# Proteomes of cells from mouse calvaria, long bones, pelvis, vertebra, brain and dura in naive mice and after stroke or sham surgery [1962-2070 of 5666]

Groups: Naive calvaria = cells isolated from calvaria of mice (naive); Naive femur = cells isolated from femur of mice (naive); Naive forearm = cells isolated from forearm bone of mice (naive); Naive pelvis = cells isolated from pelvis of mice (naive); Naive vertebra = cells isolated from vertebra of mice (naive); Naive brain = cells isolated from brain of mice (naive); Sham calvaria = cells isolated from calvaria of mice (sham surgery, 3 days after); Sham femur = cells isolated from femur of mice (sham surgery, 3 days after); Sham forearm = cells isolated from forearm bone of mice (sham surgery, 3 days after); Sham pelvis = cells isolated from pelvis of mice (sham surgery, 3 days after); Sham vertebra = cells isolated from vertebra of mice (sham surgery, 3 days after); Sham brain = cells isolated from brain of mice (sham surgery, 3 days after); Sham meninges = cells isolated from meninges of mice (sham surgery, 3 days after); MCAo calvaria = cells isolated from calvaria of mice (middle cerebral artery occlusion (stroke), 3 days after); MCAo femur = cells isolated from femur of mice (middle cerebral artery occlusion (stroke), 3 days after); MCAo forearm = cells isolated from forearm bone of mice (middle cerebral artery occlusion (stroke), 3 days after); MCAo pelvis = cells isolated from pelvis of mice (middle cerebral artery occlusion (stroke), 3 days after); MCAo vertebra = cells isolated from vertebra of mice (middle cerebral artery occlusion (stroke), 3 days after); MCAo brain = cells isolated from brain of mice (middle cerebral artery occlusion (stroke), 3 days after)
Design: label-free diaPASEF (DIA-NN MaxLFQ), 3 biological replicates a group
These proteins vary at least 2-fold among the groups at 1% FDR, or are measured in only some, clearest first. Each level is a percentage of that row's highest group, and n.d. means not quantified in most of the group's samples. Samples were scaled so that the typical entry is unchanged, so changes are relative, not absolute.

symbol,protein_name,Naive calvaria,Naive femur,Naive forearm,Naive pelvis,Naive vertebra,Naive brain,Sham calvaria,Sham femur,Sham forearm,Sham pelvis,Sham vertebra,Sham brain,Sham meninges,MCAo calvaria,MCAo femur,MCAo forearm,MCAo pelvis,MCAo vertebra,MCAo brain
Slc25a35,Solute carrier family 25 member 35,n.d.,n.d.,n.d.,18,49,53,n.d.,n.d.,9,9,34,62,100,n.d.,n.d.,n.d.,n.d.,35,63
Dguok,"Deoxyguanosine kinase, mitochondrial",50,31,29,38,43,47,40,31,16,18,24,17,100,49,24,20,17,21,35
Gclm,Glutamate--cysteine ligase regulatory subunit,71,97,59,89,72,24,66,88,94,90,67,27,44,83,67,100,56,62,28
Sgta,Small glutamine-rich tetratricopeptide repeat-containing protein alpha,28,36,35,32,28,52,35,33,34,32,27,50,20,20,34,30,31,22,100
Gsta4,Glutathione S-transferase A4,n.d.,n.d.,n.d.,14,21,77,n.d.,12,n.d.,n.d.,19,100,62,n.d.,15,17,n.d.,23,95
Olfml3,Olfactomedin-like protein 3,100,n.d.,n.d.,5,19,n.d.,84,n.d.,n.d.,n.d.,28,n.d.,62,66,n.d.,17,22,42,n.d.
Rap1gap,Rap1 GTPase-activating protein 1,n.d.,n.d.,n.d.,n.d.,n.d.,19,69,n.d.,n.d.,n.d.,n.d.,25,100,56,n.d.,n.d.,n.d.,12,27
Cisd2,CDGSH iron-sulfur domain-containing protein 2,56,98,82,86,91,50,50,95,93,100,86,58,37,16,33,52,55,39,65
Gabpb1,GA-binding protein subunit beta-1,18,19,18,22,43,73,n.d.,22,25,26,63,73,44,27,27,44,32,67,100
Omg,Oligodendrocyte-myelin glycoprotein,n.d.,n.d.,n.d.,n.d.,n.d.,34,n.d.,n.d.,n.d.,n.d.,3,62,n.d.,n.d.,n.d.,n.d.,n.d.,n.d.,100
Tmpo,"Lamina-associated polypeptide 2, isoforms alpha/zeta",44,82,77,72,55,14,41,100,91,79,54,22,48,45,40,63,62,50,20
Adgrl2,Adhesion G protein-coupled receptor L2,n.d.,n.d.,16,n.d.,n.d.,100,n.d.,n.d.,n.d.,n.d.,n.d.,77,n.d.,n.d.,n.d.,n.d.,n.d.,n.d.,84
Thoc1,THO complex subunit 1,52,64,66,64,44,20,38,52,50,49,37,20,82,60,100,58,64,55,n.d.
Nid1,Nidogen-1,n.d.,n.d.,21,23,47,29,48,n.d.,16,9,36,22,61,100,28,18,15,62,16
Rras2,Ras-related protein R-Ras2,40,30,24,25,29,96,n.d.,n.d.,27,26,35,86,n.d.,62,n.d.,19,33,31,100
Scai,Protein SCAI,n.d.,n.d.,n.d.,n.d.,n.d.,100,n.d.,n.d.,n.d.,n.d.,7,52,20,n.d.,n.d.,7,12,n.d.,72
Itgb1,Integrin beta-1,55,62,52,47,65,28,72,60,68,59,65,31,100,48,50,50,46,48,31
Abhd16a,Phosphatidylserine lipase ABHD16A,29,18,27,20,38,100,n.d.,23,26,34,37,53,89,n.d.,17,18,21,43,42
Gstt1,Glutathione S-transferase theta-1,26,16,20,18,22,30,n.d.,15,12,n.d.,19,21,100,n.d.,n.d.,16,n.d.,19,24
Bcat1,"Branched-chain-amino-acid aminotransferase, cytosolic",n.d.,n.d.,n.d.,n.d.,n.d.,74,n.d.,n.d.,n.d.,n.d.,13,88,44,n.d.,n.d.,n.d.,n.d.,n.d.,100
Gsk3a,Glycogen synthase kinase-3 alpha,n.d.,26,15,25,24,100,n.d.,30,20,12,25,91,n.d.,n.d.,n.d.,14,18,30,59
Sod1,Superoxide dismutase [Cu-Zn],17,48,34,40,29,46,18,43,49,37,37,58,15,16,19,29,25,18,100
Cherp,Calcium homeostasis endoplasmic reticulum protein,78,91,87,83,69,31,56,82,84,83,68,25,51,100,89,79,90,84,46
Gxylt1,Glucoside xylosyltransferase 1,100,47,52,58,46,13,78,34,44,45,47,n.d.,n.d.,n.d.,77,33,44,45,n.d.
Lpcat2,Lysophosphatidylcholine acyltransferase 2,100,69,72,75,72,39,79,78,64,70,72,20,n.d.,92,84,80,77,74,23
Ddx42,ATP-dependent RNA helicase DDX42,100,77,63,68,64,29,71,62,72,66,56,19,39,68,92,53,49,50,19
Atic,Bifunctional purine biosynthesis protein ATIC,76,82,97,85,75,41,70,96,100,91,73,32,30,75,98,96,91,73,38
Mgst1,Microsomal glutathione S-transferase 1,37,19,22,26,62,n.d.,46,30,58,25,42,n.d.,28,29,18,33,34,100,n.d.
Gas7,Growth arrest-specific protein 7,14,24,25,23,18,52,17,27,30,24,24,69,n.d.,31,41,25,21,19,100
Rheb,GTP-binding protein Rheb,40,26,33,34,44,100,48,26,22,26,32,76,n.d.,38,56,30,30,40,76
Coro7,Coronin-7,85,71,76,81,64,26,100,78,86,75,68,26,79,84,49,86,87,78,24
Hibadh,"3-hydroxyisobutyrate dehydrogenase, mitochondrial",31,32,33,33,68,74,24,26,32,41,88,74,86,52,37,40,41,64,100
Trappc3,Trafficking protein particle complex subunit 3,47,48,46,46,50,85,35,39,35,38,42,85,32,33,25,49,52,38,100
Prpsap2,Phosphoribosyl pyrophosphate synthase-associated protein 2,60,42,53,49,42,100,50,28,35,39,36,80,n.d.,39,38,32,39,29,80
Anxa11,Annexin A11,70,52,56,55,75,33,77,82,62,86,100,27,36,86,42,80,95,100,42
Rps7,Small ribosomal subunit protein eS7,100,69,72,72,69,29,79,79,64,59,85,30,53,81,48,64,66,76,26
Eif6,Eukaryotic translation initiation factor 6,65,58,67,57,53,22,86,100,94,70,70,42,n.d.,80,58,75,79,62,27
H2bc26/H2bu2,Histone H2B type 3-B,15,42,28,36,26,n.d.,17,62,60,42,n.d.,100,15,21,20,59,26,n.d.,n.d.
Sptbn2,Spectrin beta chain,n.d.,100,13,n.d.,n.d.,69,27,n.d.,17,n.d.,3,67,n.d.,n.d.,45,13,n.d.,27,80
Tmod1,Tropomodulin-1,24,39,27,37,50,67,27,25,26,26,43,54,n.d.,29,21,25,18,28,100
Fsd1l,FSD1-like protein,n.d.,n.d.,n.d.,n.d.,n.d.,97,n.d.,19,19,n.d.,18,100,n.d.,n.d.,n.d.,n.d.,n.d.,n.d.,94
Clec7a,C-type lectin domain family 7 member A,n.d.,33,40,33,39,n.d.,37,34,40,46,34,n.d.,n.d.,n.d.,100,14,31,n.d.,n.d.
Plxna4,Plexin-A4,n.d.,n.d.,n.d.,n.d.,n.d.,100,n.d.,n.d.,n.d.,n.d.,11,73,n.d.,n.d.,n.d.,n.d.,n.d.,n.d.,74
Sp110,Sp110 nuclear body protein,63,87,74,90,69,n.d.,25,93,100,95,72,n.d.,n.d.,43,75,86,73,62,n.d.
Plxna3,Plexin-A3,n.d.,n.d.,n.d.,n.d.,n.d.,67,n.d.,72,9,n.d.,n.d.,100,n.d.,n.d.,n.d.,n.d.,n.d.,n.d.,78
Galnt10,Polypeptide N-acetylgalactosaminyltransferase 10,31,n.d.,8,n.d.,n.d.,7,95,14,12,17,n.d.,65,100,47,49,8,18,33,n.d.
Naca,"Nascent polypeptide-associated complex subunit alpha, muscle-specific form",67,75,100,88,60,12,48,65,81,66,57,31,23,85,43,80,81,68,20
Nalf1,NALCN channel auxiliary factor 1,90,n.d.,43,36,49,26,98,26,23,19,17,16,n.d.,100,n.d.,35,37,51,20
Rpl7a,Large ribosomal subunit protein eL8,65,38,44,49,47,21,33,72,70,55,62,26,29,49,58,53,54,100,18
Ccar2,Cell cycle and apoptosis regulator protein 2,60,75,81,68,61,17,59,82,76,76,62,18,84,75,100,83,77,72,21
Prpf40a,Pre-mRNA-processing factor 40 homolog A,68,85,78,74,57,20,65,87,83,82,75,56,63,72,100,94,81,80,28
Pxn,Paxillin,25,34,33,32,30,n.d.,21,48,46,42,35,100,n.d.,35,39,32,27,23,n.d.
Dnajc3,DnaJ homolog subfamily C member 3,49,59,66,57,58,27,100,67,65,63,69,32,92,44,64,61,44,53,30
Pam16,Mitochondrial import inner membrane translocase subunit TIM16,30,25,22,26,39,47,n.d.,16,19,23,25,35,22,n.d.,27,30,27,31,100
Oas3,2'-5'-oligoadenylate synthase 3,31,34,32,29,29,38,n.d.,24,28,24,24,73,n.d.,35,36,28,32,29,100
Lman2,Vesicular integral-membrane protein VIP36,100,68,82,73,88,28,96,94,78,77,79,24,95,70,65,84,95,85,32
Vps29,Vacuolar protein sorting-associated protein 29,49,31,39,35,34,100,64,29,31,24,30,47,48,48,54,36,39,40,81
Irf2bp1,Interferon regulatory factor 2-binding protein 1,53,100,80,97,71,n.d.,n.d.,93,84,88,70,25,n.d.,n.d.,66,78,68,46,22
Pcbd1,Pterin-4-alpha-carbinolamine dehydratase,43,17,21,22,23,64,54,13,14,n.d.,10,47,100,26,n.d.,n.d.,15,n.d.,58
Uros,Uroporphyrinogen-III synthase,62,81,85,78,55,24,52,90,72,65,60,30,22,44,100,69,56,52,25
Plec,Plectin,33,38,39,40,57,88,42,44,43,45,63,77,60,48,36,58,56,85,100
Islr,Immunoglobulin superfamily containing leucine-rich repeat protein,n.d.,n.d.,12,n.d.,32,n.d.,15,n.d.,n.d.,n.d.,17,n.d.,100,n.d.,n.d.,n.d.,n.d.,18,8
Sec23ip,SEC23-interacting protein,56,71,76,74,57,33,74,83,80,71,72,30,68,72,100,81,91,70,34
Inpp5a,Inositol polyphosphate-5-phosphatase A,n.d.,n.d.,n.d.,n.d.,n.d.,100,n.d.,n.d.,n.d.,n.d.,13,71,n.d.,n.d.,n.d.,n.d.,n.d.,n.d.,69
Ppia,Peptidyl-prolyl cis-trans isomerase A,64,65,80,73,57,70,54,97,88,84,60,81,25,70,44,74,78,62,100
Ikbkb,Inhibitor of nuclear factor kappa-B kinase subunit beta,89,69,74,72,60,49,100,70,68,68,58,51,n.d.,97,76,73,72,73,22
Ripor2,Rho family-interacting cell polarization regulator 2,50,33,44,37,45,94,50,40,43,45,51,100,99,51,43,44,52,55,100
Dab2,Disabled homolog 2,n.d.,12,12,n.d.,18,n.d.,n.d.,n.d.,n.d.,7,7,n.d.,100,n.d.,n.d.,n.d.,n.d.,n.d.,16
Rpl29,Large ribosomal subunit protein eL29,25,26,33,28,28,8,n.d.,27,34,41,29,8,20,n.d.,100,52,25,33,n.d.
Rrp12,RRP12-like protein,100,64,64,52,37,24,n.d.,72,80,78,62,n.d.,n.d.,58,94,75,79,76,16
Slc44a1,Choline transporter-like protein 1,49,21,n.d.,n.d.,24,55,n.d.,6,12,n.d.,27,59,100,n.d.,11,n.d.,n.d.,54,59
Ppm1a,Protein phosphatase 1A,62,42,36,37,34,66,20,28,28,28,28,78,n.d.,34,43,36,28,25,100
Bzw1,eIF5-mimic protein 2,95,82,86,82,77,39,72,87,65,63,60,24,62,92,52,100,91,76,33
Lmnb1,Lamin-B1,39,79,66,69,51,13,52,100,84,76,71,26,65,66,23,84,73,49,27
Atp1a4,Sodium/potassium-transporting ATPase subunit alpha-4,n.d.,n.d.,n.d.,n.d.,n.d.,28,n.d.,n.d.,n.d.,12,n.d.,44,n.d.,n.d.,n.d.,7,7,n.d.,100
Inpp4a,Inositol polyphosphate-4-phosphatase type I A,34,23,26,21,19,100,n.d.,22,29,24,22,89,n.d.,n.d.,50,29,23,37,73
Cd109,CD109 antigen,n.d.,n.d.,n.d.,n.d.,18,n.d.,100,n.d.,n.d.,9,13,n.d.,18,n.d.,31,8,n.d.,14,n.d.
Tapbp,Tapasin,72,48,51,47,52,n.d.,59,64,53,66,57,n.d.,32,70,100,71,80,69,n.d.
Vps35,Vacuolar protein sorting-associated protein 35,47,31,37,32,33,100,31,29,27,27,30,55,39,44,43,36,47,44,79
Nck2,Cytoplasmic protein NCK2,n.d.,n.d.,16,n.d.,n.d.,67,n.d.,12,n.d.,20,13,75,n.d.,n.d.,n.d.,n.d.,n.d.,n.d.,100
Snrnp200,U5 small nuclear ribonucleoprotein 200 kDa helicase,99,73,80,75,69,44,63,73,64,71,62,48,100,82,83,74,84,82,25
Tmem30a,Cell cycle control protein 50A,28,34,33,34,35,76,43,42,41,37,46,100,n.d.,21,62,35,36,26,96
Hnmt,Histamine N-methyltransferase,39,34,40,37,39,80,31,21,29,21,25,40,n.d.,n.d.,53,41,40,35,100
Fmnl1,Formin-like protein 1,77,84,80,80,71,35,66,88,76,84,76,37,n.d.,74,57,100,89,75,32
Fermt2,Fermitin family homolog 2,n.d.,n.d.,n.d.,n.d.,34,100,72,n.d.,n.d.,n.d.,29,98,n.d.,n.d.,n.d.,21,n.d.,40,76
Hypk,Huntingtin-interacting protein K,42,100,87,78,51,22,53,72,84,83,76,47,18,43,44,72,55,38,73
Ero1b,ERO1-like protein beta,44,46,55,38,48,26,100,41,55,49,59,15,n.d.,37,64,62,67,60,28
Col5a1,Collagen alpha-1(V) chain,61,n.d.,n.d.,13,16,n.d.,83,15,14,13,14,11,100,54,43,n.d.,10,19,n.d.
Zranb2,Zinc finger Ran-binding domain-containing protein 2,37,96,77,69,54,n.d.,54,72,76,65,71,28,n.d.,27,100,49,49,38,20
Tmod4,Tropomodulin-4,n.d.,n.d.,14,17,100,n.d.,n.d.,n.d.,11,10,48,n.d.,n.d.,n.d.,n.d.,19,17,74,n.d.
Mtx1,Metaxin-1,42,29,32,28,56,78,n.d.,33,33,32,59,100,73,34,43,35,40,57,88
Usp13,Ubiquitin carboxyl-terminal hydrolase 13,30,39,40,34,29,72,9,27,17,26,22,27,n.d.,n.d.,14,52,39,27,100
Fcho2,F-BAR domain only protein 2,50,100,79,87,83,24,n.d.,83,79,88,63,29,n.d.,39,82,66,71,74,41
Enpp6,Glycerophosphocholine cholinephosphodiesterase ENPP6,25,20,19,n.d.,39,74,n.d.,n.d.,11,n.d.,25,52,n.d.,n.d.,n.d.,n.d.,n.d.,21,100
Iars2,"Isoleucine--tRNA ligase, mitochondrial",47,35,33,35,62,100,44,37,45,47,63,87,72,29,54,40,39,50,78
Macrod1,ADP-ribose glycohydrolase MACROD1,28,30,32,38,100,53,38,38,35,46,84,64,85,n.d.,32,35,38,88,100
Gpr158,Metabotropic glycine receptor,n.d.,n.d.,n.d.,n.d.,n.d.,67,n.d.,14,n.d.,n.d.,n.d.,100,n.d.,n.d.,n.d.,n.d.,n.d.,n.d.,88
Hspa8,Heat shock cognate 71 kDa protein,34,50,47,47,42,68,35,66,55,53,49,79,26,42,23,53,49,44,100
Fuom,Fucose mutarotase,n.d.,24,31,27,n.d.,79,n.d.,21,n.d.,27,32,83,n.d.,n.d.,35,16,21,21,100
Glrx,Glutaredoxin-1,53,50,53,52,57,28,40,100,82,70,63,59,n.d.,72,47,64,64,59,34
Rbm25,RNA-binding protein 25,89,85,64,67,58,31,76,82,81,71,69,22,100,67,92,73,66,59,12
Zc3h7a,Zinc finger CCCH type-containing 7 A,34,66,75,62,69,n.d.,34,74,54,61,53,12,n.d.,n.d.,100,41,50,53,n.d.
Mybpc2,"Myosin-binding protein C, fast-type",97,15,17,19,100,n.d.,n.d.,16,23,18,53,n.d.,n.d.,n.d.,15,20,20,91,n.d.
Macf1,"Microtubule-actin cross-linking factor 1, isoforms 1/2/3/4",36,49,41,43,40,91,31,41,40,40,35,87,46,45,44,43,41,34,100
Ppib,Peptidyl-prolyl cis-trans isomerase B,80,81,84,82,100,43,52,85,72,79,84,33,75,66,26,66,46,58,31
Pld4,5'-3' exonuclease PLD4,90,94,100,88,82,n.d.,87,62,72,92,82,n.d.,40,65,55,77,95,77,n.d.
Abhd10,"Palmitoyl-protein thioesterase ABHD10, mitochondrial",n.d.,29,23,26,36,89,n.d.,29,31,41,33,100,56,n.d.,n.d.,36,42,45,78
Atp1b3,Sodium/potassium-transporting ATPase subunit beta-3,41,36,40,39,58,78,47,40,42,48,68,100,99,44,46,62,61,78,95
Gla,Alpha-galactosidase A,87,49,50,54,56,85,87,46,59,46,54,14,n.d.,62,100,54,72,63,32